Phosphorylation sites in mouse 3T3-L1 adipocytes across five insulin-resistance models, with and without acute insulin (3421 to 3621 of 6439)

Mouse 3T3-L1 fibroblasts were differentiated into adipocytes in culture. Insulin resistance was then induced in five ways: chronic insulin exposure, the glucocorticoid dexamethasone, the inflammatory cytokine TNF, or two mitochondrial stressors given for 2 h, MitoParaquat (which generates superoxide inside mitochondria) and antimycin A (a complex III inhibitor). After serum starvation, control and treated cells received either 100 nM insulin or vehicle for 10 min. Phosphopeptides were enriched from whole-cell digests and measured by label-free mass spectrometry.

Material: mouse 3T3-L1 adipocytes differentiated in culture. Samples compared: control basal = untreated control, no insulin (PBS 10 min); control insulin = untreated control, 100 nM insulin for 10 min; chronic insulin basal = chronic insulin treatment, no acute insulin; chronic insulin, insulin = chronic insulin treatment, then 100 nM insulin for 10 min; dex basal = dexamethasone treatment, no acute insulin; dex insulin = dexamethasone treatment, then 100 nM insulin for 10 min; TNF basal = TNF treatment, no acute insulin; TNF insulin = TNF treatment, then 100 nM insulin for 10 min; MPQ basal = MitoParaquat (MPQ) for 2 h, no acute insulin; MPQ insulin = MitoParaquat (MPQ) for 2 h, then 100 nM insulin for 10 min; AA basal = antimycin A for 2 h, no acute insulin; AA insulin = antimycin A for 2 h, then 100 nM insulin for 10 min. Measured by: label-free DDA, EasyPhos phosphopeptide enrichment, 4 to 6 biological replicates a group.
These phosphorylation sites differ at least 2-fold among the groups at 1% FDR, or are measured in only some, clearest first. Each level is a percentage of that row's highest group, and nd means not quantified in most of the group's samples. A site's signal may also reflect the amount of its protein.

gene,site,accession,control basal,control insulin,chronic insulin basal,"chronic insulin, insulin",dex basal,dex insulin,TNF basal,TNF insulin,MPQ basal,MPQ insulin,AA basal,AA insulin
Sorbs1,S185,Q62417,70,87,75,100,53,72,58,57,64,85,46,50
Baz1b,S1338,Q9Z277,68,61,50,45,100,96,75,75,67,59,63,60
Ugdh,T474,O70475,53,100,61,100,30,80,30,51,36,85,37,61
Tns2,S941,Q8CGB6,80,72,27,29,100,91,47,63,70,63,48,60
Arhgef2,S955,Q60875,50,100,38,46,29,45,49,75,37,64,38,56
Plekhm1,S466,Q7TSI1,nd,100,nd,31,nd,47,nd,51,nd,83,62,58
Sp100,S190,O35892,nd,nd,nd,16,nd,nd,94,100,nd,27,nd,20
Gramd2b,T59,Q6PEM6,92,100,49,54,31,43,30,61,73,91,62,82
Sfr1,S163,Q8BP27,56,49,95,100,48,41,78,74,58,63,65,49
Mtres1,S106,Q9CQF4,39,45,67,62,100,86,49,42,50,47,53,51
Pabir2,S145,Q6NZE7,69,46,49,34,23,30,100,87,93,69,87,58
Plekho2,T296,Q8K124,17,40,37,27,nd,6,100,88,44,49,48,33
Micall1,T132,Q8BGT6,15,61,nd,nd,100,nd,nd,65,38,69,40,51
Nhsl2,S1208,B1AXH1,61,53,83,77,100,95,55,55,61,73,33,31
Efhd2,S76,Q9D8Y0,38,47,42,71,39,63,89,100,48,54,26,19
Map4,T657,P27546,59,47,78,84,39,34,100,85,66,66,66,60
Kif21a,T1244,Q9QXL2,100,70,70,43,38,16,41,38,60,60,75,65
Tpr,T724,F6ZDS4,47,82,nd,14,66,nd,59,100,48,nd,42,70
Pak1,T230,O88643,14,9,9,33,nd,6,72,100,24,15,17,17
Kif3b,S681,Q61771,58,100,92,85,40,70,71,81,39,69,35,58
Sipa1l1,S1547,Q8C0T5,39,100,43,55,39,61,44,66,48,99,26,57
Lipe,S650,P54310,nd,nd,100,19,nd,nd,nd,35,nd,44,nd,nd
Frs2,S365,Q8C180,51,100,54,60,71,75,63,84,50,90,39,61
Wdr55,S8,Q9CX97,34,39,44,45,80,72,100,82,23,22,30,20
Trps1,S1081,Q925H1,70,100,66,76,31,44,57,76,69,89,65,78
Lca5,S7,Q80ST9,35,25,100,92,19,24,67,54,47,51,59,50
Bod1l,S2898,E9Q6J5,70,39,94,95,79,37,88,58,97,51,100,68
Tbc1d14,S92,Q8CGA2,78,72,15,9,100,63,66,23,42,45,49,36
Zc3h13,S371,E9Q784,52,46,62,38,100,76,39,26,64,59,71,62
Fbxo31,T37,Q3TQF0,25,nd,nd,nd,100,100,nd,nd,nd,nd,nd,nd
Irs2,T524,P81122,31,64,56,59,58,97,27,47,41,100,41,63
Golga4,S26 and/or S27,Q91VW5,59,53,100,100,54,28,76,48,78,44,63,46
Ddb2,S12,Q99J79,100,84,27,30,80,83,48,50,76,66,58,57
Akap10,S187,O88845,51,100,32,26,13,54,56,82,31,45,30,61
Rmdn3,S46,Q3UJU9,59,51,44,40,100,89,58,57,57,54,60,50
Trrap,S775,Q80YV3,39,100,nd,nd,nd,69,nd,47,nd,68,27,93
Gapvd1,S746,Q6PAR5,60,100,nd,22,14,60,22,63,19,69,33,66
Prkag2,S68,Q91WG5,34,100,27,71,25,79,18,30,24,56,15,69
Ralgapb,S710,Q8BQZ4,56,24,43,45,100,56,43,34,60,29,77,58
Map3k7,S432,Q62073,100,47,79,77,69,56,83,56,91,51,67,41
Arl6ip6,S80,Q8BH07,71,92,37,43,73,100,42,62,50,68,50,70
Sash1,Y721,P59808,8,44,62,18,47,62,100,96,13,41,nd,27
Abcc1,S289,O35379,98,81,40,31,73,66,43,58,100,64,77,77
Pds5b,S1182,Q4VA53,37,73,100,16,36,64,27,59,19,41,23,45
Baiap2,S337,Q8BKX1,nd,66,nd,42,nd,100,nd,62,nd,62,nd,23
Kpna2,T61,P52293,nd,16,8,15,nd,nd,100,nd,nd,nd,nd,nd
Foxc1,S274,Q61572,27,24,19,36,100,72,24,10,18,28,34,18
Rhbdf2,S357,Q80WQ6,23,74,nd,13,20,64,50,100,15,77,nd,46
Jcad,S698,Q5DTX6,nd,nd,nd,85,8,nd,44,35,nd,20,nd,100
Atxn2l,S687,Q7TQH0,51,80,72,91,69,98,60,73,47,100,46,66
Trim3,S7,Q9R1R2,54,55,44,41,60,57,89,100,58,49,54,58
Mtus1,S751,Q5HZI1,41,89,23,33,64,71,28,56,44,100,28,60
Sipa1l1,S208,Q8C0T5,100,81,92,93,39,41,67,61,88,82,83,84
Cgnl1,S257,Q6AW69,22,22,71,100,35,25,53,39,33,36,35,22
Klf4,S255,Q60793,nd,18,94,100,nd,nd,42,33,43,28,40,21
Tmem41b,S10,Q8K1A5,100,93,61,49,23,36,35,66,72,85,83,90
Srrm2,S2052 and/or S2054 and/or T2056,Q8BTI8,76,59,64,48,100,69,43,32,67,67,76,69
Marcksl1,S36,P28667,23,14,21,23,nd,45,100,90,24,14,32,17
Reps1,S475,O54916,nd,nd,nd,nd,68,100,11,nd,nd,nd,17,nd
Lbh,S63,Q9CX60,49,73,41,46,39,32,66,100,48,71,42,55
Gramd1b,T584,Q80TI0,58,84,19,12,8,100,32,69,49,26,29,76
Sash1,S1014,P59808,37,70,39,21,45,100,64,72,31,94,52,46
Phf2,S899,Q9WTU0,66,95,42,44,54,88,57,86,52,100,42,70
Ranbp10,S386,Q6VN19,88,86,100,92,35,41,71,76,87,81,87,78
Flcn,S62,Q8QZS3,83,100,17,43,30,66,39,70,55,83,62,56
Shroom1,S293,Q5SX79,nd,16,nd,nd,42,100,nd,nd,nd,25,nd,11
Cdc42ep1,S121,Q91W92,54,33,35,32,100,60,71,66,44,39,67,39
Selenbp1/Selenbp2,S53,P17563,62,72,99,100,43,70,67,51,51,71,50,63
Map1a,T2064,Q9QYR6,59,50,100,92,35,nd,85,80,70,67,87,72
Ppp1r14b,Y29,Q62084,28,56,19,57,22,39,61,100,26,66,22,43
Dnttip2,S352,Q8R2M2,31,33,36,37,37,36,100,93,31,35,31,29
Brat1,S685,Q8C3R1,100,88,54,64,25,40,52,47,87,83,80,82
Map2k1,T292,P31938,41,98,46,54,44,100,44,75,30,79,28,46
Spag9,S815,Q58A65,87,66,60,59,43,41,62,54,72,68,92,100
Sipa1l1,S255,Q8C0T5,95,74,96,100,40,35,71,61,87,70,69,66
Foxc2,S239,Q61850,43,41,95,100,66,54,63,53,39,41,45,37
Pex1,S1212,Q5BL07,93,100,76,83,45,48,43,54,84,81,79,85
Bicd2,S331,Q921C5,36,82,nd,nd,nd,72,nd,88,20,100,21,59
Akt1,Y474,P31750,nd,100,nd,nd,nd,99,nd,70,nd,61,nd,30
Pcnt,S1437,P48725,56,50,46,54,100,95,77,70,64,65,57,53
Lbr,S71,Q3U9G9,94,74,100,77,22,29,77,77,80,61,74,55
Osbp,S377,Q3B7Z2,75,35,100,69,97,64,62,44,81,43,70,54
Apc,S2283,Q61315,68,56,74,100,35,36,87,76,78,77,59,56
Aldoa,Y5,P05064,56,52,100,77,95,75,32,19,51,52,59,41
Stard13,T579,Q923Q2,39,94,39,57,nd,nd,51,100,nd,nd,25,68
Araf,S263,P04627,nd,nd,nd,35,22,nd,32,82,nd,nd,35,100
Cep164,S405,Q5DU05,52,26,19,32,100,83,50,34,63,49,45,27
Irs1,Y147,P35569,nd,nd,nd,15,nd,50,nd,100,nd,nd,nd,87
Crtc2,T619,Q3U182,23,53,14,nd,42,91,28,36,19,48,48,100
Ptms,S13,Q9D0J8,24,63,nd,13,36,100,27,42,34,63,59,78
Mapk14,Y182,P47811,77,71,81,51,49,80,42,47,63,59,80,100
Kdm7a,S604,Q3UWM4,88,89,86,70,100,98,45,45,86,76,85,81
Gigyf1,S137,Q99MR1,56,54,80,74,100,76,46,45,47,45,37,36
Phldb2,S486,Q8K1N2,55,55,59,47,28,27,72,100,59,53,56,59
Lima1,S467,Q9ERG0,57,47,67,70,63,47,100,80,65,59,71,62
Nav3,S1192,Q80TN7,47,23,100,79,21,28,92,38,68,40,53,23
Scaper,T1076,F8VQ70,100,23,85,nd,nd,nd,54,49,83,33,87,68
Rc3h1,S535,Q4VGL6,100,42,89,52,90,53,61,36,100,38,77,50
Tnip1,S73,Q9WUU8,30,32,49,48,36,26,100,92,28,32,25,25
Slc16a1,S210,P53986,84,78,100,86,42,42,60,72,81,68,65,62
Osbp,S384,Q3B7Z2,17,31,51,40,37,30,25,35,11,16,100,91
Cux1,S1471,P53564,nd,nd,nd,nd,22,75,nd,nd,nd,nd,11,100
Sos1,S1213,Q62245,nd,100,nd,nd,nd,43,nd,21,nd,38,nd,35
Pdzd2,S951,E9Q1M1,100,29,53,49,48,39,77,35,68,39,56,20
Aup1,S290,P70295,50,100,50,63,29,12,28,58,39,66,43,72
Fnbp1l,S501,Q8K012,41,32,50,62,39,41,100,85,31,43,55,46
Ino80b,S26,Q99PT3,nd,45,nd,33,33,100,34,78,nd,85,26,66
Pxn,S126,Q8VI36,60,58,95,89,47,44,100,71,54,49,53,42
Ap3d1,S754,O54774,45,100,35,35,45,94,24,59,35,69,36,60
Zc3h13,S380,E9Q784,55,46,64,40,100,80,41,24,66,61,73,65
Rnf8,S158,Q8VC56,30,62,nd,38,nd,58,17,100,19,65,24,39
Dnmt3a,S102,O88508,100,96,83,72,45,42,67,69,89,77,96,96
Cavin1,S21,O54724,56,50,44,34,100,67,69,55,74,55,72,67
Fcho2,T452,Q3UQN2,33,nd,32,nd,nd,100,24,15,26,23,23,21
Tsc2,S1412,Q61037,100,98,63,60,39,42,69,76,87,76,78,87
Cobll1,T1054,Q3UMF0,28,41,34,58,83,100,48,46,18,37,26,31
Bmi1,S313,P25916,15,67,nd,nd,nd,nd,nd,33,nd,100,14,56
Hycc2,S442,Q8C729,38,37,nd,18,100,95,nd,27,37,44,59,67
Nfrkb,S228,Q6PIJ4,100,88,86,84,93,91,49,48,93,85,90,90
Larp4b,T577,Q6A0A2,52,90,25,20,50,100,32,75,28,75,17,55
Dnajc21,S283,E9Q8D0,48,52,96,100,57,63,62,52,51,50,56,52
Tns3,S752,Q5SSZ5,63,58,54,51,30,34,100,91,65,49,65,58
Optn,S218,Q8K3K8,39,29,32,30,48,30,69,48,54,39,100,47
Larp1b,S164,F6U5V1,29,100,nd,56,21,nd,22,59,58,nd,42,63
Tbc1d22b,S154,Q80VE5,80,69,51,36,83,56,28,35,66,38,100,80
Tmem245,S16,B1AZA5,100,88,50,37,46,44,30,35,79,62,87,88
Sec62,S345,Q8BU14,82,52,23,29,59,55,82,54,86,72,100,88
Snx10,S175,Q9CWT3,9,nd,nd,40,nd,nd,100,61,nd,11,46,nd
Bcr,S461,Q6PAJ1,90,79,48,35,39,44,86,100,80,66,82,83
Epn2,S195,Q8CHU3,35,38,46,46,100,95,32,36,47,41,41,48
Cobll1,S666,Q3UMF0,51,70,53,61,68,100,53,57,47,67,42,48
Irs2,S727,P81122,56,72,10,42,100,86,82,75,74,67,86,54
Ahcyl2,T113,Q68FL4,19,44,17,nd,36,100,nd,nd,10,50,22,57
Eps15l1,T364,Q60902,33,37,54,45,100,69,35,30,34,32,28,27
Epn2,S192,Q8CHU3,34,38,46,46,100,95,32,36,47,41,41,48
Itpkb,S274,B2RXC2,93,78,96,90,51,42,100,78,87,77,85,76
Spg21,S304,Q9CQC8,84,84,37,35,36,32,96,100,61,53,47,47
Sybu,S552,Q8BHS8,nd,100,44,33,nd,95,45,88,nd,95,nd,61
Hgsnat,S234,Q3UDW8,100,91,62,nd,nd,30,40,74,93,65,63,87
Prkaa1,S356,Q5EG47,43,100,77,68,31,97,22,47,52,86,28,71
Bet1l,S9,O35153,15,28,nd,nd,45,30,23,30,17,34,100,79
Ptpn14,S578,Q62130,100,77,47,30,48,34,28,40,89,71,97,87
Cobll1,T390,Q3UMF0,9,nd,nd,14,23,100,nd,nd,22,nd,nd,9
Nfatc4,S289,Q8K120,82,82,82,82,37,33,100,88,85,68,73,61
Ppp1r35,S85,Q9D8C8,42,76,42,60,51,100,58,90,40,93,40,56
Mtss2,Y581 and/or S587,Q6P9S0,nd,nd,nd,24,nd,43,nd,81,nd,100,nd,51
Eno1,S263,P17182,62,66,100,98,58,59,47,46,60,57,56,58
Synpo,S839,Q8CC35,43,62,44,74,18,20,nd,nd,76,100,32,59
Plec,S4629,Q9QXS1,69,31,87,19,85,54,61,25,100,12,56,71
Vcl,Y822,Q64727,58,50,95,100,35,36,39,34,63,48,56,57
Crtc2,S623,Q3U182,nd,100,nd,36,28,81,43,79,nd,96,nd,57
Chd1,S1684,P40201,31,53,35,62,94,100,21,29,44,47,20,30
Ahnak,S5198,E9Q616,64,32,78,73,78,56,81,60,79,47,100,67
Arid4a,S160,F8VPQ2,87,28,84,81,91,26,88,31,100,25,66,27
Gys1,S641,Q9Z1E4,77,50,49,36,100,51,39,20,66,26,63,48
Gng12,S10,Q9DAS9,41,38,64,61,93,79,100,93,37,36,53,35
Cdc42bpa,S1656,Q3UU96,33,47,16,44,10,11,20,26,45,53,73,100
Limd1,S235,Q9QXD8,nd,80,56,85,63,100,27,77,35,85,25,52
Nisch,S548,Q80TM9,68,44,nd,10,30,58,42,49,55,60,100,78
Cblb,S895,Q3TTA7,nd,55,18,36,21,75,nd,24,nd,100,nd,48
Setd6,S14,Q9CWY3,20,61,nd,nd,17,100,nd,9,nd,47,7,16
Pnpla6,S431,Q3TRM4,83,94,89,69,29,36,52,58,96,100,89,91
Haus7,S169,Q8BKT8,27,67,100,55,35,22,31,80,21,84,19,13
Cnot4,S432,Q8BT14,53,97,57,50,61,100,51,75,43,85,40,67
Ptbp3,S27,Q8BHD7,100,94,43,39,55,58,39,57,76,81,68,95
Tanc1,S1463,Q0VGY8,38,70,nd,13,9,37,65,15,67,25,100,21
Pard3,S695,Q99NH2,35,100,85,78,27,77,60,81,46,86,42,57
Rnf213,S298,E9Q555,49,41,nd,nd,nd,12,81,100,31,37,15,39
Bckdha,Y342,P50136,19,33,43,44,100,61,17,21,20,57,31,69
Srrm1,S391,Q52KI8,73,60,58,38,100,76,42,27,78,60,69,85
Pde3b,S507,Q61409,nd,100,nd,nd,nd,29,nd,59,nd,90,nd,48
Calcoco1,S208,Q8CGU1,93,80,83,100,47,52,41,48,84,86,66,74
Nup188,S1719,Q6ZQH8,64,98,nd,47,63,100,50,61,39,65,46,67
Mical3,S1150,Q8CJ19,76,70,59,69,50,36,79,62,85,72,100,95
Pxn,S130,Q8VI36,59,55,92,86,46,43,100,70,51,47,50,39
Stard3nl,S39,Q9DCI3,100,79,65,49,42,38,82,89,79,69,89,94
Cttnbp2nl,S522,Q99LJ0,45,47,53,57,30,43,95,100,34,49,39,36
Trip12,S1024,G5E870,92,90,68,59,36,37,65,100,79,66,59,60
Znf106,S1040,O88466,100,48,88,74,91,60,78,53,95,32,86,66
Pnpla6,S356,Q3TRM4,nd,98,nd,nd,nd,100,nd,46,nd,69,nd,44
Arhgdia,Y27,Q99PT1,50,45,40,32,100,67,67,60,53,50,nd,65
Ppp1r12a,S478,Q9DBR7,27,83,29,98,32,50,55,95,41,100,44,73
Hps5,S563,P59438,60,100,48,49,15,21,55,44,87,97,60,73
Tbc1d2,T185,B1AVH7,nd,nd,nd,9,nd,nd,nd,nd,nd,100,nd,nd
Tns2,S931,Q8CGB6,89,83,44,43,100,97,84,85,71,73,58,59
Nufip2,S113,Q5F2E7,54,44,88,100,64,55,88,80,53,53,51,48
Srrm2,S1996 and/or S1998,Q8BTI8,77,56,55,39,100,73,46,34,67,64,71,69
Ccdc86,S225,Q9JJ89,nd,nd,33,nd,94,nd,nd,100,28,26,21,nd
Ppdpf,Y35,Q9CR37,nd,28,nd,nd,nd,100,nd,25,nd,44,nd,30
Fbxo10,S338,Q7TQF2,100,91,55,55,21,nd,50,63,85,70,80,88
Myo5a,S1650,Q99104,nd,100,nd,nd,nd,38,nd,59,nd,65,nd,60
Srrm2,S2679,Q8BTI8,nd,14,90,nd,3,nd,100,nd,nd,nd,nd,nd
Pde3b,S550,Q61409,15,100,63,34,70,52,39,58,nd,75,26,92
Cdk13,T1056 and/or T1058,Q69ZA1,100,54,62,23,76,25,77,51,85,26,48,56
Map1a,S1634,Q9QYR6,15,11,75,100,nd,nd,38,nd,53,35,65,nd
Tns2,S466,Q8CGB6,39,67,14,15,72,100,12,23,31,30,46,40
Kif13b,S1512,A0A286YCV9,nd,100,nd,33,nd,54,nd,44,nd,83,17,41
Arhgap24,S412,Q8C4V1,nd,100,58,63,40,54,29,30,nd,89,80,78
Rbbp6,S874,P97868,59,43,53,41,100,69,45,39,73,50,60,54
Ahnak,S217,E9Q616,56,41,100,69,39,30,85,51,57,39,57,33
Pus7,S40,Q91VU7,100,93,46,46,81,83,73,88,84,80,79,92